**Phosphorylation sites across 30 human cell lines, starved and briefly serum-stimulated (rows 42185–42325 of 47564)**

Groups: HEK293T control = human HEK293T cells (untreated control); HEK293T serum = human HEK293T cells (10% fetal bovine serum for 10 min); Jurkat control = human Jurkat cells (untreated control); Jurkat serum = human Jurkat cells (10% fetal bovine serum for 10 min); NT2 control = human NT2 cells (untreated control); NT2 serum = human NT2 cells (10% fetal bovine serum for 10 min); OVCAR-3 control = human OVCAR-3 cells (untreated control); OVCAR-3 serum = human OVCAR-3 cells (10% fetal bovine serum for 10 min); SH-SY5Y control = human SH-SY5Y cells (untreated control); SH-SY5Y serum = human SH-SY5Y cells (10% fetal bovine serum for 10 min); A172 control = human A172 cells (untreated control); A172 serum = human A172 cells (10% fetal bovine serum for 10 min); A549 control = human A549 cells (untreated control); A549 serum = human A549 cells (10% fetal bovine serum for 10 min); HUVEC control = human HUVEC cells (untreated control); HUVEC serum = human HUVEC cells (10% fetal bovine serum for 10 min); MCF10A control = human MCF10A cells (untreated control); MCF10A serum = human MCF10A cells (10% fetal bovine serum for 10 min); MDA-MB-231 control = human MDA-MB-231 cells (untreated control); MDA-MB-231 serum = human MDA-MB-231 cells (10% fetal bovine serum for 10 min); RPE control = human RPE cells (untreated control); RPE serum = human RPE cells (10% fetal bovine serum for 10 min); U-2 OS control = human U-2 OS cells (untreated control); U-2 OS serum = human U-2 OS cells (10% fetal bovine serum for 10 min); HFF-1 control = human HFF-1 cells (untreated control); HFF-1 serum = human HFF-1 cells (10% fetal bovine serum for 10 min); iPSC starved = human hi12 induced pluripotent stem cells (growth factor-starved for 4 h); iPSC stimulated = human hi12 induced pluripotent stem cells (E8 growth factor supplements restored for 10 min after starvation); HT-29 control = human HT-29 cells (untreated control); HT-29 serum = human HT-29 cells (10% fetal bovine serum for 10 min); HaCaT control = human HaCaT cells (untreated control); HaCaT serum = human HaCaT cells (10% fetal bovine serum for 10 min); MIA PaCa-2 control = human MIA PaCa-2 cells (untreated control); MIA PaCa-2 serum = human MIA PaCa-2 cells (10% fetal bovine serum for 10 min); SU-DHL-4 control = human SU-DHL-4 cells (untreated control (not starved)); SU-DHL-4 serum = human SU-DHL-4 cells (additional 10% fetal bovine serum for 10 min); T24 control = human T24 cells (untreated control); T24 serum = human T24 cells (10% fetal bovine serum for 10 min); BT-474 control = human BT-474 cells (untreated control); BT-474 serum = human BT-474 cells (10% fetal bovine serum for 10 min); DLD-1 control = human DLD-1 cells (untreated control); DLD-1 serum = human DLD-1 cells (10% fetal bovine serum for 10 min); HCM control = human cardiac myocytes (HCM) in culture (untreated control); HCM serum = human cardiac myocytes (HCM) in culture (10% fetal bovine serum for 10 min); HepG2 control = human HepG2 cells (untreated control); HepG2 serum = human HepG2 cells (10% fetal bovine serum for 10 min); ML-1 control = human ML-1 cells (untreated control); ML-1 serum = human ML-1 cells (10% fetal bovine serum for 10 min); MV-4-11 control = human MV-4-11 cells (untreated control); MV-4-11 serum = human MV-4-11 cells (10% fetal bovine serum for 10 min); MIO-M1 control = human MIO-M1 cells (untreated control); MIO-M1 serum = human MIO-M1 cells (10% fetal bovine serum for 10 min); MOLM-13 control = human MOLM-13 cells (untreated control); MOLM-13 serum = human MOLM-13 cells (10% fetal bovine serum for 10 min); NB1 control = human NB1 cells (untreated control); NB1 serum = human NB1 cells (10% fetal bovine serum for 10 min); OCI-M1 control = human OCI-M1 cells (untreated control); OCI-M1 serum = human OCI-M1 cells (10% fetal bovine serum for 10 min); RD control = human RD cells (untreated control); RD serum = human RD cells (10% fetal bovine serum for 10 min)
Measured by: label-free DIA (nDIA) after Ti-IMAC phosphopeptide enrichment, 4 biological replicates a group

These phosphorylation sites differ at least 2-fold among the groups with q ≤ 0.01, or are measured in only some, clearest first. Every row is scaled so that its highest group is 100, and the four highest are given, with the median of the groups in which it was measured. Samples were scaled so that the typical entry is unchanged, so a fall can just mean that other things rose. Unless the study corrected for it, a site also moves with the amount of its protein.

symbol	site	accession	levels
SENP7	S373	Q9BQF6	RD control (100), RD serum (86), MIO-M1 serum (74), MIO-M1 control (60), median of 6 (60)
FTSJ3	S576	Q8IY81	OVCAR-3 control (100), OVCAR-3 serum (75), SH-SY5Y control (66), iPSC starved (66), median of 22 (30)
TIA1	Y149	P31483	NB1 control (100), NB1 serum (80), MV-4-11 serum (41), MV-4-11 control (38), median of 6 (38)
EIF3M	T374	Q7L2H7	SH-SY5Y control (100), Jurkat serum (24), Jurkat control (10), SH-SY5Y serum (8), median of 6 (8)
TPD52L2	S186	O43399	HUVEC control (100), HT-29 serum (80), A172 control (77), HT-29 control (66), median of 28 (32)
SEMA4D	T821	Q92854	A172 serum (100), A172 control (5)
SPECC1L	S226	Q69YQ0	OVCAR-3 serum (100), U-2 OS serum (65), T24 serum (47), OVCAR-3 control (46), median of 10 (21)
IGF1R	S1339	P08069	SH-SY5Y control (100), A549 control (90), A549 serum (45), SH-SY5Y serum (35), median of 6 (35)
MIA2	Y945	Q96PC5	HepG2 control (100), HepG2 serum (62), MV-4-11 serum (29), MV-4-11 control (26), median of 6 (26)
TRIR	S114	Q9BQ61	SH-SY5Y control (100), MOLM-13 control (81), SH-SY5Y serum (38), MOLM-13 serum (37), median of 6 (37)
HIVEP1	T1881	P15822	MIA PaCa-2 serum (100), MIA PaCa-2 control (92), MV-4-11 serum (35), OVCAR-3 serum (33), median of 6 (33)
TAF2	T1182	Q6P1X5	ML-1 control (100), ML-1 serum (5)
UBAP2	T657	Q5T6F2	T24 control (100), MIA PaCa-2 serum (67), T24 serum (48), MIA PaCa-2 control (45), median of 6 (45)
AGAP2	Y608	Q99490	Jurkat control (100), OCI-M1 serum (17), OCI-M1 control (11), Jurkat serum (5)
HSD17B12	S251	Q53GQ0	SU-DHL-4 serum (100), OCI-M1 control (81), SU-DHL-4 control (73), BT-474 control (72), median of 8 (67)
PLCG1	Y1187	P19174	DLD-1 serum (100), DLD-1 control (6)
GIT1	S413	Q9Y2X7	A172 serum (100), A172 control (48), iPSC starved (44), iPSC stimulated (9)
FUBP1	S55	Q96AE4	U-2 OS serum (100), OVCAR-3 serum (64), SH-SY5Y control (27), U-2 OS control (18), median of 8 (14)
OSBP2	S762	Q969R2	BT-474 control (100), BT-474 serum (90), HUVEC control (62), A172 control (29), median of 6 (29)
REPS1	S751	Q96D71	HEK293T control (100), HEK293T serum (85), MDA-MB-231 serum (19), MDA-MB-231 control (10)
DDX5	T398	P17844	MCF10A serum (100), MIO-M1 serum (94), NB1 serum (77), MIO-M1 control (61), median of 8 (29)
RPH3A	T296	Q9Y2J0	SH-SY5Y serum (100), SH-SY5Y control (65), NB1 control (44), NB1 serum (11)
TNRC18	S2292	O15417	DLD-1 serum (100), HT-29 serum (86), MIO-M1 serum (86), HT-29 control (57), median of 8 (37)
PRKAG2	S71	Q9UGJ0	MCF10A control (100), HEK293T control (82), MV-4-11 control (51), MV-4-11 serum (42), median of 12 (20)
JARID2	S78	Q92833	Jurkat control (100), Jurkat serum (7)
FAM83H	T638	Q6ZRV2	RD serum (100), RD control (7)
FAM83H	S9	Q6ZRV2	MCF10A control (100), MCF10A serum (39), A549 serum (12), A549 control (7)
RNF208	S102	Q9H0X6	HepG2 control (100), HepG2 serum (83), OVCAR-3 serum (81), OVCAR-3 control (80), median of 10 (40)
USO1	T809	O60763	HepG2 control (100), HepG2 serum (97), SU-DHL-4 serum (38), OCI-M1 serum (35), median of 10 (24)
SEMA4G	S837	Q9NTN9	RD serum (100), RD control (99), OVCAR-3 control (76), OVCAR-3 serum (36), median of 6 (36)
EIF3F	S266	O00303	OCI-M1 control (100), HEK293T serum (74), HUVEC serum (70), HEK293T control (70), median of 16 (30)
BRCA1	S475	P38398	MOLM-13 control (100), U-2 OS serum (64), U-2 OS control (13), MOLM-13 serum (9)
BRSK2	S414	Q8IWQ3	iPSC starved (100), iPSC stimulated (47), NT2 serum (35), NT2 control (6)
SRFBP1	S264	Q8NEF9	OVCAR-3 serum (100), OVCAR-3 control (25), MIA PaCa-2 control (25), MIA PaCa-2 serum (7)
DIS3L	S988	Q8TF46	RD control (100), OCI-M1 serum (82), MIO-M1 control (74), A172 control (64), median of 12 (25)
RSPH6A	Y470	Q9H0K4	iPSC stimulated (100), iPSC starved (8)
ZNF813	S393	Q6ZN06	OCI-M1 serum (100), OCI-M1 control (56), SU-DHL-4 control (8), SU-DHL-4 serum (8)
SLCO2B1	T318	O94956	HT-29 serum (100), HT-29 control (10), A549 control (6), A549 serum (5)
NCAPD3	T1437	P42695	HEK293T control (100), HEK293T serum (97), iPSC starved (43), Jurkat serum (30), median of 6 (30)
NRAS	S136	P01111	iPSC starved (100), iPSC stimulated (91), MDA-MB-231 control (23), MDA-MB-231 serum (7)
POF1B	T334	Q8WVV4	SH-SY5Y control (100), SH-SY5Y serum (79), RD control (25), Jurkat control (22), median of 6 (22)
FEZ1	S58	Q99689	NT2 serum (100), iPSC stimulated (92), iPSC starved (74), MOLM-13 serum (59), median of 8 (49)
WDR7	S1152	Q9Y4E6	HaCaT control (100), HaCaT serum (7)
DUSP22	S60	Q9NRW4	OVCAR-3 control (100), OVCAR-3 serum (8)
CARMIL1	S1250	Q5VZK9	HT-29 serum (100), HT-29 control (82), OVCAR-3 control (35), OVCAR-3 serum (20)
C2CD3	S260	Q4AC94	HaCaT serum (100), T24 serum (31), T24 control (26), HaCaT control (15)
PRIM2	S174	P49643	MOLM-13 serum (100), MIO-M1 serum (38), MIO-M1 control (16), MOLM-13 control (8), median of 6 (8)
MATK	S18	P42679	MOLM-13 control (100), MOLM-13 serum (78), MV-4-11 control (73), MV-4-11 serum (58), median of 6 (58)
TBCE	S2	Q15813	MIO-M1 serum (100), MIO-M1 control (5)
CLASP2	S621	O75122	MOLM-13 serum (100), MOLM-13 control (79), Jurkat serum (48), SU-DHL-4 serum (19), median of 6 (19)
SRRM2	S1348	Q9UQ35	HaCaT serum (100), HaCaT control (5)
ADGRG6	S1195	Q86SQ4	MIA PaCa-2 control (100), A549 serum (62), A549 control (62), HepG2 control (43), median of 8 (26)
KIF26B	T1956	Q2KJY2	RD control (100), ML-1 serum (88), RD serum (87), ML-1 control (5)
CAMKK1	S111	Q8N5S9	MCF10A serum (100), HaCaT serum (95), MDA-MB-231 serum (34), ML-1 serum (23), median of 10 (10)
BCAS3	Y908	Q9H6U6	MCF10A serum (100), MV-4-11 control (31), MCF10A control (26), MV-4-11 serum (20), median of 6 (20)
SCRN1	T195	Q12765	ML-1 serum (100), ML-1 control (6)
FCHO1	S583	O14526	MV-4-11 serum (100), MV-4-11 control (91), MOLM-13 control (51), Jurkat control (43), median of 8 (24)
ZNF264	T608	O43296	U-2 OS serum (100), SH-SY5Y serum (64), U-2 OS control (14), SH-SY5Y control (11)
EIF2AK4	S207	Q9P2K8	MDA-MB-231 control (100), A172 control (43), A172 serum (22), MDA-MB-231 serum (6)
RABEP1	T480	Q15276	NB1 control (100), OCI-M1 serum (55), MV-4-11 serum (53), OCI-M1 control (53), median of 12 (46)
RANBP2	S781	P49792	SH-SY5Y control (100), NT2 serum (71), SH-SY5Y serum (54), SU-DHL-4 control (46), median of 10 (15)
NSF	S343	P46459	MOLM-13 serum (100), MOLM-13 control (96), HepG2 serum (71), DLD-1 control (29), median of 6 (29)
KLHDC4	S418	Q8TBB5	Jurkat serum (100), Jurkat control (88), MV-4-11 serum (65), U-2 OS serum (62), median of 14 (30)
SLC15A4	S4	Q8N697	NT2 control (100), HT-29 serum (75), T24 serum (56), HT-29 control (50), median of 8 (46)
DMD	Y1552	P11532	HepG2 serum (100), HepG2 control (6)
BEGAIN	S321	Q9BUH8	HFF-1 control (100), NB1 control (78), MIA PaCa-2 control (59), MIA PaCa-2 serum (44), median of 6 (44)
ALKBH5	Y372	Q6P6C2	HT-29 serum (100), MV-4-11 serum (70), MV-4-11 control (63), HT-29 control (43), median of 10 (24)
FASN	T1580	P49327	MOLM-13 control (100), MOLM-13 serum (93), Jurkat serum (87), HepG2 control (76), median of 10 (65)
SPAG9	S339	O60271	iPSC stimulated (100), U-2 OS control (60), SH-SY5Y serum (50), U-2 OS serum (39), median of 8 (19)
PHB2	S119	Q99623	HepG2 control (100), HepG2 serum (68), iPSC starved (25), BT-474 control (22), median of 8 (20)
TAB3	Y224	Q8N5C8	OVCAR-3 serum (100), OVCAR-3 control (64), DLD-1 serum (21), DLD-1 control (6)
RPS21	S65	P63220	HT-29 control (100), MIA PaCa-2 control (98), OVCAR-3 control (47), MIA PaCa-2 serum (36), median of 10 (22)
TRIM29	T158	Q14134	HT-29 control (100), HaCaT control (38), HT-29 serum (16), HaCaT serum (7)
DDX46	S804	Q7L014	iPSC stimulated (100), MV-4-11 serum (59), U-2 OS serum (58), U-2 OS control (28), median of 14 (19)
C2CD3	S339	Q4AC94	MCF10A control (100), MCF10A serum (8)
CASP8AP2	S29	Q9UKL3	MOLM-13 serum (100), MOLM-13 control (50), Jurkat serum (48), Jurkat control (22), median of 6 (22)
ARHGEF18	S397	Q6ZSZ5	U-2 OS serum (100), U-2 OS control (5)
AARS1	T164	P49588	MIA PaCa-2 control (100), T24 serum (90), MIO-M1 control (60), OCI-M1 control (58), median of 18 (36)
ORC6	S245	Q9Y5N6	iPSC starved (100), RD serum (17), RD control (11), iPSC stimulated (9)
KIAA1549	T1627	Q9HCM3	NB1 control (100), NB1 serum (63), ML-1 control (23), MIO-M1 control (23), median of 6 (23)
LARP4B	S533	Q92615	U-2 OS control (100), U-2 OS serum (9)
CPEB4	S330	Q17RY0	NB1 serum (100), BT-474 control (45), NB1 control (41), BT-474 serum (10)
SH2D2A	S43	Q9NP31	Jurkat serum (100), Jurkat control (5)
MAP3K5	Y982	Q99683	MDA-MB-231 serum (100), HFF-1 serum (53), HT-29 control (40), NB1 control (34), median of 12 (13)
GPT2	S25	Q8TD30	HT-29 control (100), HT-29 serum (42), HepG2 control (23), HepG2 serum (10)
EIF3A	S215	Q14152	MV-4-11 control (100), SU-DHL-4 control (40), Jurkat control (25), MV-4-11 serum (21), median of 6 (21)
NCOR2	Y1611	Q9Y618	SH-SY5Y serum (100), SH-SY5Y control (93), BT-474 serum (31), BT-474 control (7)
MYBL1	T442	P10243	MIO-M1 control (100), MDA-MB-231 control (62), SU-DHL-4 control (48), NB1 control (39), median of 8 (39)
ZNF467	S337	Q7Z7K2	MIA PaCa-2 serum (100), HT-29 control (62), MIA PaCa-2 control (21), HT-29 serum (5)
LIMA1	S331	Q9UHB6	MIO-M1 serum (100), MCF10A serum (45), T24 control (31), T24 serum (28), median of 10 (22)
TJP1	S404	Q07157	A172 serum (100), A172 control (83), HaCaT serum (17), HaCaT control (5)
VPS51	S218	Q9UID3	SU-DHL-4 serum (100), SU-DHL-4 control (72), MOLM-13 control (16), MOLM-13 serum (11)
MEN1	T521	O00255	HT-29 serum (100), HT-29 control (13)
FLG	S834 and/or S1482	P20930	OVCAR-3 control (100), OVCAR-3 serum (56), HaCaT control (19), HaCaT serum (16)
MYCBP2	S2712	O75592	MV-4-11 control (100), MV-4-11 serum (79), MOLM-13 control (23), MOLM-13 serum (20), median of 6 (20)
KCNMA1	S1205	Q12791	RPE serum (100), HFF-1 control (60), RPE control (46), HFF-1 serum (5)
H2AC20	T102	Q16777	SU-DHL-4 control (100), MV-4-11 serum (95), MV-4-11 control (61), SU-DHL-4 serum (33), median of 6 (33)
SIPA1L3	S300	O60292	ML-1 serum (100), OVCAR-3 control (69), ML-1 control (54), RPE serum (50), median of 6 (50)
CENPF	S1868	P49454	U-2 OS control (100), NT2 serum (90), SH-SY5Y serum (74), U-2 OS serum (72), median of 10 (40)
TECPR2	S448	O15040	MDA-MB-231 serum (100), A549 control (76), iPSC stimulated (71), MDA-MB-231 control (65), median of 8 (60)
ANKRD11	S379	Q6UB99	HEK293T serum (100), iPSC stimulated (84), iPSC starved (54), MV-4-11 control (45), median of 16 (33)
CLASP1	S704	Q7Z460	U-2 OS control (100), U-2 OS serum (64), SH-SY5Y control (50), HUVEC control (46), median of 10 (33)
TAF2	S1188	Q6P1X5	SU-DHL-4 serum (100), SU-DHL-4 control (81), Jurkat control (71), Jurkat serum (19), median of 6 (19)
CTNND1	S169	O60716	MCF10A control (100), HUVEC control (80), MCF10A serum (71), HUVEC serum (68), median of 6 (68)
FMNL3	S840	Q8IVF7	HepG2 control (100), HepG2 serum (83), HUVEC serum (71), HUVEC control (55), median of 12 (34)
USP5	T292	P45974	NT2 serum (100), DLD-1 serum (74), RD control (55), RD serum (46), median of 16 (25)
AK2	T195	P54819	OCI-M1 control (100), OCI-M1 serum (87), DLD-1 serum (8), DLD-1 control (7)
FMNL2	S179	Q96PY5	MDA-MB-231 serum (100), MIA PaCa-2 serum (62), MCF10A serum (35), MIO-M1 serum (29), median of 8 (23)
CEP170	T891	Q5SW79	SH-SY5Y control (100), SH-SY5Y serum (5)
CEND1	S86	Q8N111	NB1 serum (100), ML-1 control (42), NB1 control (33), ML-1 serum (21)
ANKRD11	S832	Q6UB99	Jurkat serum (100), Jurkat control (53), HEK293T serum (26), HEK293T control (8)
LRCH4	S500	O75427	MV-4-11 control (100), OCI-M1 control (93), MV-4-11 serum (93), RD control (67), median of 10 (56)
ARHGAP23	S583	Q9P227	MIO-M1 control (100), MIO-M1 serum (6)
SENP1	S126	Q9P0U3	SU-DHL-4 serum (100), SU-DHL-4 control (46), OCI-M1 serum (20), OCI-M1 control (8)
NTHL1	S65	P78549	SU-DHL-4 control (100), MIA PaCa-2 serum (98), SU-DHL-4 serum (56), MIA PaCa-2 control (3)
HOXC4	S111	P09017	RD control (100), MIO-M1 control (87), RD serum (85), MIO-M1 serum (13)
TBL3	Y261	Q12788	HEK293T control (100), RD control (68), RPE serum (60), RD serum (58), median of 18 (25)
ATIC	S387	P31939	MOLM-13 control (100), MOLM-13 serum (94), HCM control (43), HCM serum (38), median of 8 (33)
PRKD1	S251	Q15139	HFF-1 serum (100), HFF-1 control (6)
RBL1	S980	P28749	HEK293T control (100), HEK293T serum (97), OVCAR-3 control (73), OVCAR-3 serum (53), median of 10 (44)
RNF40	S376	O75150	SH-SY5Y control (100), NB1 control (90), SH-SY5Y serum (54), NB1 serum (53), median of 6 (53)
BPGM	Y119	P07738	SU-DHL-4 serum (100), OVCAR-3 serum (50), OVCAR-3 control (29), SU-DHL-4 control (5)
COL26A1	S270	Q96A83	OVCAR-3 serum (100), OVCAR-3 control (9)
OFD1	Y353	O75665	MDA-MB-231 serum (100), MV-4-11 control (91), T24 serum (55), DLD-1 serum (47), median of 12 (29)
ZNF318	S855	Q5VUA4	iPSC starved (100), BT-474 control (98), HEK293T control (96), MOLM-13 control (75), median of 16 (31)
GNPNAT1	S31	Q96EK6	DLD-1 control (100), DLD-1 serum (63), OCI-M1 control (19), OCI-M1 serum (8)
RIMS1	S500	Q86UR5	MIO-M1 serum (100), OVCAR-3 control (73), RPE control (55), MIO-M1 control (37), median of 6 (37)
RBM27	T626	Q9P2N5	NB1 control (100), NB1 serum (100), OCI-M1 control (73), RD serum (57), median of 8 (38)
CIR1	S394	Q86X95	SU-DHL-4 control (100), SU-DHL-4 serum (88), Jurkat control (51), Jurkat serum (5)
FBXO38	S873	Q6PIJ6	T24 serum (100), MCF10A serum (40), OVCAR-3 control (29), OVCAR-3 serum (26), median of 6 (26)
EIF2AK1	T285	Q9BQI3	BT-474 serum (100), BT-474 control (71), SH-SY5Y serum (51), OCI-M1 control (45), median of 16 (29)
EMD	S114	P50402	A549 control (100), A549 serum (9)
TUBGCP3	S515	Q96CW5	U-2 OS control (100), U-2 OS serum (75), OCI-M1 control (66), MOLM-13 control (57), median of 20 (21)
VARS1	S140	P26640	MOLM-13 serum (100), MOLM-13 control (90), OCI-M1 control (16), OCI-M1 serum (11)
SRSF9	S195	Q13242	SU-DHL-4 serum (100), Jurkat control (78), T24 serum (52), SU-DHL-4 control (45), median of 10 (26)
ARHGAP45	S769	Q92619	MOLM-13 serum (100), MV-4-11 control (57), MOLM-13 control (45), MV-4-11 serum (38), median of 6 (38)
CAMSAP3	S1103	Q9P1Y5	HT-29 serum (100), HT-29 control (68), SH-SY5Y control (13), SH-SY5Y serum (5)
ZFHX3	S1341	Q15911	A549 control (100), A549 serum (11), T24 serum (7), T24 control (6)
GRPR	S360	P30550	iPSC stimulated (100), iPSC starved (81), MDA-MB-231 control (21), MDA-MB-231 serum (16)
TOGARAM1	S1090	Q9Y4F4	HCM control (100), HCM serum (6)
HSPA8	T66	P11142	MIO-M1 control (100), RD control (69), DLD-1 serum (38), HCM serum (33), median of 8 (30)